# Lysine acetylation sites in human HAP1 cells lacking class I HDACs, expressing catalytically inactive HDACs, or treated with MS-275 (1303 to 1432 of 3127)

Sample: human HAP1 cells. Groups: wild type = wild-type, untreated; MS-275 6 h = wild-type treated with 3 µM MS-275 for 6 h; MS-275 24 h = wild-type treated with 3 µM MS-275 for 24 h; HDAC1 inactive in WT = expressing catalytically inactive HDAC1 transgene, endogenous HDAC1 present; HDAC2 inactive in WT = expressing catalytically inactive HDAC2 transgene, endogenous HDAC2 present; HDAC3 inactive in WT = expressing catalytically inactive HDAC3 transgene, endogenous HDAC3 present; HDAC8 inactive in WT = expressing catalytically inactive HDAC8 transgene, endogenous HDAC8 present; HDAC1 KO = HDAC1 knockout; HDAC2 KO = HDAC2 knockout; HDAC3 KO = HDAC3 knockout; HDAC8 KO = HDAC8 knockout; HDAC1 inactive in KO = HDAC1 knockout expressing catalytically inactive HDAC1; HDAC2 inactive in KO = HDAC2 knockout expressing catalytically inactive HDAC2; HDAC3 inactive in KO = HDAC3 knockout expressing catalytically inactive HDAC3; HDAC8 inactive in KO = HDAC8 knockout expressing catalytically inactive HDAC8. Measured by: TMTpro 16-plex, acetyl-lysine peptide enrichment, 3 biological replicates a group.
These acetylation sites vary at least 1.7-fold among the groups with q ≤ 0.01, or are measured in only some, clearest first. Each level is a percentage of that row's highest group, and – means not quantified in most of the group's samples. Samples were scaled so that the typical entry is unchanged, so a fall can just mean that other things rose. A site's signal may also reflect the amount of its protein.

symbol	residue	protein_id	description	wild type	MS-275 6 h	MS-275 24 h	HDAC1 inactive in WT	HDAC2 inactive in WT	HDAC3 inactive in WT	HDAC8 inactive in WT	HDAC1 KO	HDAC2 KO	HDAC3 KO	HDAC8 KO	HDAC1 inactive in KO	HDAC2 inactive in KO	HDAC3 inactive in KO	HDAC8 inactive in KO
GTF2I	K219	P78347	General transcription factor II-I	81	79	52	81	86	76	94	94	99	70	93	100	87	68	82
SDHA	K541	P31040	Succinate dehydrogenase [ubiquinone] flavoprotein subunit, mitochondrial	77	80	72	84	83	65	87	82	100	50	81	100	90	51	72
FAU	K125	P62861	40S ribosomal protein S30	57	51	71	71	71	61	50	43	40	41	41	58	100	48	52
FKBP4	K35	Q02790	Peptidyl-prolyl cis-trans isomerase FKBP4	95	96	91	88	83	64	85	95	100	55	77	76	79	49	78
CHD7	K2201	Q9P2D1	Chromodomain-helicase-DNA-binding protein 7	53	45	46	59	54	93	56	39	40	95	46	53	64	100	56
TMEM106B	K124	Q9NUM4	Transmembrane protein 106B	67	75	80	74	78	59	100	72	99	52	70	86	68	64	66
PPP5C	K130	P53041	Serine/threonine-protein phosphatase 5	100	97	89	93	85	65	83	85	90	60	75	82	75	54	77
RPLP1	K92	P05386	Large ribosomal subunit protein P1	67	65	65	55	55	80	53	57	48	100	62	44	57	82	71
ALMS1	K3058	Q8TCU4	Centrosome-associated protein ALMS1	97	80	45	49	50	87	66	53	38	100	43	38	67	76	60
ANP32A	K68	P39687	Acidic leucine-rich nuclear phosphoprotein 32 family member A	67	72	57	77	67	62	62	67	79	58	69	100	72	51	75
RPL4	K416	P36578	Large ribosomal subunit protein uL4	76	65	65	53	57	71	60	61	46	86	66	43	57	100	70
OXCT1	K480	P55809	Succinyl-CoA:3-ketoacid coenzyme A transferase 1, mitochondrial	81	84	87	93	94	64	83	90	96	57	84	100	89	59	82
DECR1	K185	Q16698	2,4-dienoyl-CoA reductase [(3E)-enoyl-CoA-producing], mitochondrial	68	73	70	82	85	61	100	67	97	53	67	91	77	54	57
PLS3	K545	P13797	Plastin-3	90	94	99	73	75	76	100	78	77	91	87	70	46	75	85
N4BP2	K709	Q86UW6	NEDD4-binding protein 2	60	57	47	48	50	79	51	54	37	100	48	42	49	77	55
BRD4	K346	O60885	Bromodomain-containing protein 4	55	46	39	59	52	76	54	43	45	89	46	63	69	100	50
POGLUT3	K438	Q7Z4H8	Protein O-glucosyltransferase 3	70	78	68	79	83	72	79	93	95	58	84	100	91	61	58
GOT2	K302	P00505	Aspartate aminotransferase, mitochondrial	86	85	88	87	85	67	88	78	87	54	77	100	88	60	73
ARFGAP1	K231	Q8N6T3	ADP-ribosylation factor GTPase-activating protein 1	86	71	63	55	57	71	54	54	40	97	52	47	61	100	76
LMNA	K420	P02545	Prelamin-A/C	83	100	97	74	69	75	74	88	77	52	90	85	62	58	95
CAND1	K20	Q86VP6	Cullin-associated NEDD8-dissociated protein 1	87	88	100	93	86	75	75	75	84	66	76	78	72	57	71
ZMYM3	K489	Q14202	Zinc finger MYM-type protein 3	65	60	54	65	69	70	59	58	55	91	66	65	54	100	67
RRM1	K496	P23921	Ribonucleoside-diphosphate reductase large subunit	92	81	75	100	90	72	82	76	87	54	84	84	84	60	77
HJURP	K590	Q8NCD3	Holliday junction recognition protein	57	61	63	64	65	65	61	61	59	88	62	60	71	100	67
DHCR24	K313	Q15392	Delta(24)-sterol reductase	62	64	66	57	57	66	69	69	67	100	71	58	59	96	71
UBAP2L	K864	Q14157	Ubiquitin-associated protein 2-like	63	58	57	52	49	69	54	58	52	96	55	49	55	100	60
RELA	K122	Q04206	Transcription factor p65	78	73	82	92	96	69	76	59	66	45	70	83	100	60	71
RANBP2	K1209	P49792	E3 SUMO-protein ligase RanBP2	52	53	50	65	52	69	53	54	55	62	59	100	58	58	66
TXN	K85	P10599	Thioredoxin	90	96	94	99	95	73	91	81	100	57	74	79	78	60	68
SKP1	K57	P63208	S-phase kinase-associated protein 1	52	57	100	58	51	50	45	46	47	50	49	52	52	52	49
CSTF3	K547	Q12996	Cleavage stimulation factor subunit 3	60	54	58	50	50	64	50	60	57	100	64	58	55	100	72
COTL1	K98	Q14019	Coactosin-like protein	69	66	100	81	99	54	68	51	65	90	59	53	70	90	48
ANLN	K706	Q9NQW6	Anillin	64	63	92	59	60	71	62	68	54	88	70	56	61	100	66
BRIX1	K17	Q8TDN6	Ribosome biogenesis protein BRX1 homolog	56	62	100	69	62	96	46	62	50	89	53	67	90	95	74
RSL1D1	K33	O76021	Ribosomal L1 domain-containing protein 1	67	72	60	45	55	72	62	77	72	96	79	55	45	100	70
GOLPH3L	K124	Q9H4A5	Golgi phosphoprotein 3-like	58	70	100	68	60	55	58	59	63	53	60	53	62	51	49
DHFR	K64	P00374	Dihydrofolate reductase	90	84	83	100	89	67	78	65	77	59	72	83	87	56	66
RSL1D1	K136	O76021	Ribosomal L1 domain-containing protein 1	62	62	58	52	70	81	66	72	70	100	72	54	56	97	68
MGA	K2092	Q8IWI9	MAX gene-associated protein	61	67	78	74	72	80	50	56	43	89	53	70	100	84	69
NIPSNAP2	K91	O75323	Protein NipSnap homolog 2	79	75	66	94	95	60	100	70	88	61	70	96	92	55	61
CKB	K304	P12277	Creatine kinase B-type	86	88	97	91	81	60	100	80	95	60	79	84	77	51	78
CHERP	K18	Q8IWX8	Calcium homeostasis endoplasmic reticulum protein	62	66	64	56	59	76	68	77	78	100	72	67	63	88	68
CISD1	K37	Q9NZ45	CDGSH iron-sulfur domain-containing protein 1	69	74	77	90	91	62	83	82	100	49	81	98	87	51	82
RESF1	K858	Q9HCM1	Retroelement silencing factor 1	68	65	56	45	38	72	48	40	28	73	48	38	51	100	60
CPT2	K189	P23786	Carnitine O-palmitoyltransferase 2, mitochondrial	70	75	80	81	83	54	85	81	100	62	81	89	78	53	69
BOD1L1	K2910	Q8NFC6	Biorientation of chromosomes in cell division protein 1-like 1	51	72	93	78	65	59	44	43	52	60	41	62	100	61	50
DDAH2	K51	O95865	Putative hydrolase DDAH2	61	52	57	57	50	78	61	51	46	75	60	43	65	100	62
ENO1	K64	P06733	Alpha-enolase	75	76	100	67	64	56	65	58	68	52	56	60	55	43	58
PES1	K68	O00541	Pescadillo homolog	56	64	51	45	56	66	53	71	67	100	61	55	54	86	64
CDC6	K151	Q99741	Cell division control protein 6 homolog	70	66	71	69	77	91	72	74	48	93	70	57	65	100	77
EEF1A2	K179	Q05639	Elongation factor 1-alpha 2	99	100	98	95	86	93	81	96	86	98	73	77	83	82	47
ARID1A	K1905	O14497	AT-rich interactive domain-containing protein 1A	60	46	40	54	54	89	66	45	43	100	67	58	60	91	52
TXNDC5	K150	Q8NBS9	Thioredoxin domain-containing protein 5	50	54	53	53	53	57	62	71	74	100	66	60	63	88	62
LMNA	K208	P02545	Prelamin-A/C	89	91	72	63	66	64	80	80	83	57	100	55	52	48	74
KMT2C	K34	Q8NEZ4	Histone-lysine N-methyltransferase 2C	60	75	100	82	78	73	59	58	58	66	50	75	91	72	64
ATF6	K201	P18850	Cyclic AMP-dependent transcription factor ATF-6 alpha	62	58	52	50	55	62	44	50	37	95	45	51	67	100	62
YTHDF2	K245	Q9Y5A9	YTH domain-containing family protein 2	71	57	63	61	57	83	51	51	41	98	48	43	75	100	57
HSPA1A	K257	P0DMV8	Heat shock 70 kDa protein 1A	90	90	100	86	83	79	88	89	80	60	82	73	73	54	75
NOLC1	K396	Q14978	Nucleolar and coiled-body phosphoprotein 1	50	54	69	51	43	84	44	56	50	85	48	56	79	100	68
EFHD2	K233	Q96C19	EF-hand domain-containing protein D2	66	62	52	61	63	68	64	48	40	93	47	47	62	100	59
ATP1B1	K21	P05026	Sodium/potassium-transporting ATPase subunit beta-1	84	90	92	90	89	67	69	100	97	55	82	91	90	61	79
ZNF24	K333	P17028	Zinc finger protein 24	41	40	31	53	39	54	45	38	49	44	41	100	47	53	61
LBR	K524	Q14739	Delta(14)-sterol reductase LBR	64	72	71	61	56	53	58	73	100	53	65	62	56	48	57
AK6	K26	Q9Y3D8	Adenylate kinase isoenzyme 6	73	64	64	72	70	100	64	62	52	93	59	56	73	95	70
HMGB1	K141	P09429	High mobility group protein B1	90	83	76	100	84	82	76	81	93	56	70	98	77	50	77
LTV1	K453	Q96GA3	Protein LTV1 homolog	72	75	67	69	66	77	53	61	41	100	55	57	61	95	66
FKBP4	K213	Q02790	Peptidyl-prolyl cis-trans isomerase FKBP4	66	73	100	74	67	61	66	66	71	51	62	59	65	50	64
TRAP1	K424	Q12931	Heat shock protein 75 kDa, mitochondrial	72	80	85	81	75	90	67	81	88	90	74	82	81	100	56
ZNF148	K219	Q9UQR1	Zinc finger protein 148	64	71	58	69	72	56	70	75	100	45	65	75	74	49	61
FOXN2	K378	P32314	Forkhead box protein N2	70	72	66	71	61	94	41	65	45	91	74	66	100	98	96
GGA3	K100	Q9NZ52	ADP-ribosylation factor-binding protein GGA3	53	53	55	50	57	64	58	50	46	100	57	57	53	79	57
DHCR24	K509	Q15392	Delta(24)-sterol reductase	64	62	66	56	68	74	76	66	64	97	72	63	63	100	75
ARID1A	K250	O14497	AT-rich interactive domain-containing protein 1A	55	43	38	63	60	90	56	49	43	78	54	59	75	100	65
NOLC1	K347	Q14978	Nucleolar and coiled-body phosphoprotein 1	58	69	91	53	49	91	48	62	56	91	49	57	73	100	74
FKBP4	K250	Q02790	Peptidyl-prolyl cis-trans isomerase FKBP4	93	91	88	81	81	61	86	89	100	58	70	72	71	44	77
YTHDC1	K332	Q96MU7	YTH domain-containing protein 1	65	69	64	61	53	79	64	68	75	100	61	69	66	98	73
FSCN1	K241	Q16658	Fascin	81	84	90	87	78	75	68	68	55	100	86	71	67	88	79
CENPF	K1687	P49454	Centromere protein F	46	46	48	55	54	74	45	46	46	80	50	59	75	100	62
TP53	K305	P04637	Cellular tumor antigen p53	47	34	28	100	72	47	37	50	37	54	54	49	88	98	97
EIF2A	K220	Q9BY44	Eukaryotic translation initiation factor 2A	87	93	100	80	76	67	81	85	82	58	79	69	69	53	72
UPF1	K282	Q92900	Regulator of nonsense transcripts 1	49	53	54	61	53	66	66	55	59	56	46	100	56	50	67
BASP1	K18	P80723	Brain acid soluble protein 1	68	73	100	59	52	65	85	82	53	53	51	69	58	36	65
TPM1	K226	P09493	Tropomyosin alpha-1 chain	65	71	70	56	60	76	76	95	67	71	100	65	72	61	84
UBA1	K657	P22314	Ubiquitin-like modifier-activating enzyme 1	80	85	80	84	85	62	82	82	100	59	78	80	63	50	66
SINHCAF	K110	Q9NP50	SIN3-HDAC complex-associated factor	58	70	100	64	64	63	58	61	53	68	68	70	64	69	63
HMGA1	K15	P17096	High mobility group protein HMG-I/HMG-Y	66	63	100	85	71	90	56	44	45	78	47	77	94	96	62
PDLIM1	K198	O00151	PDZ and LIM domain protein 1	72	72	74	88	89	61	69	58	70	50	61	86	100	55	62
NHERF1	K19	O14745	Na(+)/H(+) exchange regulatory cofactor NHE-RF1	50	47	58	57	61	61	58	52	45	100	64	57	59	81	64
BUB1B	K392	O60566	Mitotic checkpoint serine/threonine-protein kinase BUB1 beta	92	75	76	78	74	97	70	71	54	100	70	65	74	96	77
CSTB	K39	P04080	Cystatin-B	85	94	87	74	76	64	100	85	93	58	87	62	64	54	62
FSCN1	K471	Q16658	Fascin	85	82	100	84	71	64	69	59	49	83	72	61	62	79	75
BRD2	K345	P25440	Bromodomain-containing protein 2	66	60	100	79	78	88	54	51	44	70	49	72	96	84	60
TCEAL3	K3	Q969E4	Transcription elongation factor A protein-like 3	60	50	62	79	83	53	74	45	58	40	44	100	80	51	60
ZNF292	K2042	O60281	Zinc finger protein 292	69	57	40	71	67	100	61	49	56	91	51	66	73	100	58
AGFG1	K12	P52594	Arf-GAP domain and FG repeat-containing protein 1	57	53	61	61	67	70	56	53	55	100	50	54	83	97	61
GSTO1	K198	P78417	Glutathione S-transferase omega-1	88	90	69	100	95	54	81	73	86	51	68	90	59	54	68
FAM50A	K314	Q14320	Protein FAM50A	58	58	67	53	55	53	71	92	100	62	81	79	65	57	87
PRDX1	K190	Q06830	Peroxiredoxin-1	78	90	85	70	63	70	80	70	76	100	72	54	55	85	68
EXOSC9	K297	Q06265	Exosome complex component RRP45	82	82	97	92	77	97	70	60	42	86	47	62	74	100	61
HDAC1	K31	Q13547	Histone deacetylase 1	70	68	76	100	66	78	74	55	98	88	82	98	85	84	88
PRKCA	K628	P17252	Protein kinase C alpha type	66	71	81	81	87	65	86	69	87	92	57	89	83	100	66
PSIP1	K509	O75475	PC4 and SFRS1-interacting protein	50	52	59	73	59	61	41	40	43	56	37	61	100	62	52
AASS	K539	Q9UDR5	Alpha-aminoadipic semialdehyde synthase, mitochondrial	70	69	69	79	78	62	84	72	83	55	71	100	85	59	66
AIFM1	K109	O95831	Apoptosis-inducing factor 1, mitochondrial	83	82	83	76	81	58	94	88	100	56	76	88	61	54	79
RASA3	K681	Q14644	Ras GTPase-activating protein 3	59	56	79	78	88	74	44	65	65	83	84	92	85	100	77
PEG10	K136	Q86TG7	Retrotransposon-derived protein PEG10	82	82	100	64	74	93	70	89	57	91	97	62	69	78	80
IDE	K217	P14735	Insulin-degrading enzyme	90	89	100	89	94	75	89	79	82	56	83	82	74	69	78
PLPP1	K46	O14494	Phospholipid phosphatase 1	54	49	51	50	54	52	67	51	57	100	75	58	58	84	56
TTC1	K109	Q99614	Tetratricopeptide repeat protein 1	44	39	61	54	66	81	60	49	43	100	53	43	58	97	55
MRPL47	K237	Q9HD33	Large ribosomal subunit protein uL29m	66	69	66	52	69	55	78	87	88	59	75	100	62	55	80
SNU13	K21	P55769	NHP2-like protein 1	66	68	61	60	67	77	61	74	70	100	70	65	57	90	70
EEF1D	K143	P29692	Elongation factor 1-delta	68	68	73	70	59	100	58	62	48	95	55	49	74	99	71
DPYSL5	K115	Q9BPU6	Dihydropyrimidinase-related protein 5	78	77	81	100	93	63	89	75	79	49	94	96	84	52	59
CALR	K238	P27797	Calreticulin	48	56	62	55	45	49	54	66	73	56	55	100	55	48	78
PAK2	K62	Q13177	Serine/threonine-protein kinase PAK 2	78	85	81	100	91	69	59	55	55	46	50	71	97	53	67
SF3B2	K409	Q13435	Splicing factor 3B subunit 2	69	55	52	57	51	92	59	63	50	94	54	58	50	100	71
SUPT6H	K29	Q7KZ85	Transcription elongation factor SPT6	62	90	85	55	49	86	57	76	71	94	57	55	76	100	96
WDR3	K536	Q9UNX4	WD repeat-containing protein 3	53	49	50	46	49	66	54	69	61	97	67	68	56	100	76
EFTUD2	K612	Q15029	116 kDa U5 small nuclear ribonucleoprotein component	53	51	54	54	52	55	54	56	63	60	56	100	57	59	53
PTPA	K337	Q15257	Serine/threonine-protein phosphatase 2A activator	91	92	73	93	99	69	100	86	97	59	84	85	85	55	68
TGFB1	K291	P01137	Transforming growth factor beta-1 proprotein	69	66	81	100	87	62	63	71	70	63	64	98	89	62	57
MSRA	K112	Q9UJ68	Mitochondrial peptide methionine sulfoxide reductase	70	71	68	85	87	59	96	77	100	55	63	99	72	56	53
PRDX2	K26	P32119	Peroxiredoxin-2	84	86	78	82	78	71	92	82	100	60	74	78	69	53	70
AUTS2	K919	Q8WXX7	Autism susceptibility gene 2 protein	74	62	77	94	82	70	77	44	61	90	37	87	100	83	68
TOP1	K172	P11387	DNA topoisomerase 1	66	61	85	85	76	81	64	44	45	72	41	85	100	87	68
GSPT1	K208	P15170	Eukaryotic peptide chain release factor GTP-binding subunit ERF3A	59	65	100	59	60	58	54	53	51	51	53	52	55	57	53
LRRC1	K19	Q9BTT6	Leucine-rich repeat-containing protein 1	83	88	69	78	71	86	100	70	89	70	69	72	48	57	62
FLNA	K1294	P21333	Filamin-A	58	64	76	61	50	64	57	92	83	55	100	79	61	50	77
WDR75	K237	Q8IWA0	WD repeat-containing protein 75	60	64	59	53	59	77	58	64	65	100	68	65	54	95	67
MYBL2	K648	P10244	Myb-related protein B	67	66	56	97	83	87	56	44	38	68	40	71	100	62	54